== Protein content of small EVs, heavy EVs and non-vesicular fractions separated by iodixanol gradient from human DiFi colorectal cancer cell medium ==

Human DiFi colorectal cancer cells were grown in a 3D hollow-fiber bioreactor, and the conditioned medium was cleared of cells and debris. It was then spun onto an iodixanol (OptiPrep) cushion and resolved on a density gradient. Fractions were pooled into small extracellular vesicles, denser heavy vesicles, and a non-vesicular fraction that holds free protein complexes and nanoparticles.

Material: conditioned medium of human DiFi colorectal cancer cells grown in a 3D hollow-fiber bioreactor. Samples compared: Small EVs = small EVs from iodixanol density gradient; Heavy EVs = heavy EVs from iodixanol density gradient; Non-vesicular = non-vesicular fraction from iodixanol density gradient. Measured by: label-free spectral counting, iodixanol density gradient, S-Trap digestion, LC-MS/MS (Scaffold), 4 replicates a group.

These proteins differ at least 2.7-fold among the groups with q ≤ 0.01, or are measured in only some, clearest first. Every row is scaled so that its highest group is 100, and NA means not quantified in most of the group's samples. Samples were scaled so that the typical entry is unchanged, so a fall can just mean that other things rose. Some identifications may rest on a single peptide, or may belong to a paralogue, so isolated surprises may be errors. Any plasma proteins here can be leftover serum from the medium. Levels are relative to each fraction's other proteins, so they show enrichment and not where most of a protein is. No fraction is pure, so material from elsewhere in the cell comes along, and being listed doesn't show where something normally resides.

Gene	Small EVs	Heavy EVs	Non-vesicular
FTH1	<1	4	100
FTL	<1	3	100
H2BC4	3	100	13
H2BC21	3	100	12
H4C1	2	100	9
H2AC11	2	100	12
LAMB1	2	100	79
LAMA5	2	100	84
PSMB4	2	100	58
LLGL2	100	4	NA
CSNK2A1	6	3	100
DPEP1	100	39	4
RPL7	2	12	100
PSMB3	4	100	51
AP2B1	100	3	6
OLFM4	2	100	9
SDCBP	100	51	5
LGALS3BP	3	100	25
GUSB	3	31	100
PSMA1	5	100	74
RPL35A	NA	4	100
LYN	100	5	NA
MFGE8	100	67	7
PSMA2	6	100	61
ITGB4	100	41	2
PSMA3	6	100	52
MYO1D	100	8	NA
EPB41L4B	100	8	NA
H2AC6	NA	100	4
MYO1C	100	4	NA
PSMB5	4	100	63
VCP	100	7	NA
HSPA8	100	53	7
TGFBI	5	41	100
GDI2	100	28	8
HEXB	9	68	100
YWHAZ	100	20	5
MUC13	100	45	5
PSMA7	7	100	97
TSPAN8	100	21	4
H3C15	8	100	9
PSMA5	5	100	20
IQGAP1	100	11	7
QSOX1	7	63	100
APEH	7	100	36
FLOT2	100	8	NA
RPS27A	100	50	10
ENPP1	100	7	NA
RPS2	NA	6	100
MINK1	100	9	15
AGRN	5	41	100
SPTAN1	6	64	100
EGFR	100	49	9
TJP2	100	NA	7
LDHA	100	35	9
DIP2B	100	8	NA
PGK1	100	13	NA
FARP2	100	7	NA
UGP2	6	64	100
EPS8L3	100	6	NA
GOT2	9	63	100
AP2A2	100	9	NA
LRP1	6	100	NA
H3-3A	7	100	18
SNTB1	100	5	NA
ITGA6	100	28	5
GGH	18	59	100
ALDH1A1	100	5	NA
CEMIP2	100	8	NA
YES1	100	12	NA
FARP1	100	8	NA
CD81	19	100	5
IGF1R	100	14	NA
RPL6	NA	10	100
PSMB1	9	100	62
FAM171A1	100	11	NA
EIF2S1	NA	7	100
PSMB8	8	100	81
PSMA4	9	100	68
PSMA6	10	100	86
GIPC1	100	6	NA
POTEE	100	23	16
EPB41L2	100	9	NA
PKM	100	10	NA
SRC	100	11	NA
PLXNA2	100	8	NA
AOC1	6	29	100
CTSD	17	100	80
PTPRA	100	9	NA
EPCAM	100	69	10
ACTB	100	25	22
NPNT	NA	8	100
MYO1B	100	9	NA
EPHB4	100	7	NA
PLXNB1	100	11	NA
TUBA1B	100	10	NA
CTSC	8	57	100
GAPDH	100	32	9
CYFIP1	100	9	NA
BAIAP2	100	10	NA
GNAI3	100	13	NA
MVB12B	100	14	NA
PRDX4	15	61	100
DLG1	100	11	NA
RPL14	NA	14	100
PLA2G2A	12	15	100
ITGB6	100	14	NA
AP2A1	100	11	10
EPHB3	100	11	NA
ATP2B1	100	7	NA
YWHAQ	100	12	NA
GNAI2	100	12	NA
EHD4	100	9	NA
GNAI1	100	15	NA
VIL1	100	14	25
ATP2B4	100	9	NA
EZR	100	19	7
YWHAH	100	13	NA
MYL6	16	45	100
MME	100	50	8
ANXA6	100	10	NA
TTYH3	86	100	16
RAP1B	100	16	NA
TM9SF2	40	100	15
GNAS	100	14	NA
VAV3	100	13	NA
ANXA13	100	19	NA
CD9	100	57	22
EEF1A1	100	17	23
YWHAB	100	16	NA
ALDOA	100	48	25
CNP	100	13	NA
FYN	100	23	NA
HSP90AA1	100	18	98
CASK	100	22	NA
RALA	100	20	NA
ENO1	100	17	61
VPS4B	100	18	NA
MACC1	100	13	NA
SUB1	NA	23	100
CFL1	100	24	NA
YWHAE	100	18	NA
CPNE3	100	20	38
ERBB2	100	26	NA
NME1	22	NA	100
RALB	100	17	NA
PTPRJ	100	14	NA
YWHAG	100	14	NA
RPL30	NA	13	100
ACTC1	100	24	NA
GPRC5A	100	24	NA
ANXA4	100	51	25
CLDN3	100	43	20
NME2	19	20	100
IST1	100	27	NA
CLDN1	100	48	16
RRAS	100	26	NA
BROX	100	20	NA
FLOT1	100	22	NA
RCC2	NA	16	100
CAPN5	100	24	NA
EPHB2	100	23	NA
PDCD6IP	100	21	NA
CD46	100	72	22
MYL12A	16	35	100
GPI	39	14	100
RHOA	100	30	NA
PSMB6	16	100	46
CD44	100	23	NA
ANXA7	100	22	NA
GRB2	100	29	NA
PRDX5	100	22	NA
PSMB2	NA	100	19
LGALS4	100	21	NA
EEF2	100	20	57
PTPRF	100	27	NA
LSR	100	33	NA
TSG101	100	19	NA
RAB5C	100	19	NA
LANCL2	100	32	45
RPL18	NA	28	100
ST14	100	61	25
GNB2	100	24	NA
FABP1	100	59	37
ITGB5	100	32	NA
ATP1B1	100	88	21
ARF6	100	32	NA
ITGA3	100	35	NA
TRYP	34	43	100
HSP90AB1	100	25	90
CDC42	100	34	NA
ANXA3	100	37	NA
HSPA1A	100	35	NA
MELTF	100	35	NA
ARF3	100	29	NA
RAP1A	100	33	NA
NOTCH1	100	36	NA
TINAGL1	NA	28	100
GPA33	100	26	NA
PTK7	100	26	NA
RAP2A	100	31	NA
RAP2B	100	36	NA
PTGFRN	100	33	NA
GNB1	100	30	NA
SLC12A7	100	37	NA
TOP1	NA	32	100
NT5E	100	33	NA
ITGAV	100	34	NA
SNRPD1	NA	34	100
ACTN1	36	65	100
LAMP1	66	100	36
SPTBN1	NA	34	100
LAMA3	NA	61	100
ITGA2	100	67	NA
FCGBP	NA	94	100
LAMC1	NA	100	99
EPS8	100	NA	NA
PPP1CB	100	NA	NA
PPP1CC	100	NA	NA
NCKAP1	100	NA	NA
TUBB	100	NA	NA
TLN1	100	NA	NA
FASN	100	NA	NA
MYO15B	100	NA	NA
H2BC12	NA	100	NA
MACROH2A2	NA	100	NA
MEP1A	NA	100	NA
JAK1	100	NA	NA

The small-EV markers syntenin-1 (SDCBP) and lactadherin (MFGE8) lead the small-vesicle fraction, along with CD44, LYN and integrin beta-4. The heavy-EV fraction is marked by core histones, the basement-membrane laminins LAMB1 and LAMA5, and 20S proteasome subunits. Ferritin heavy and light chains, ribosomal proteins and beta-glucuronidase peak in the non-vesicular fraction, which fits soluble complexes that do not float with membranes. The replicates are pools of medium harvested from one bioreactor, not independent cultures.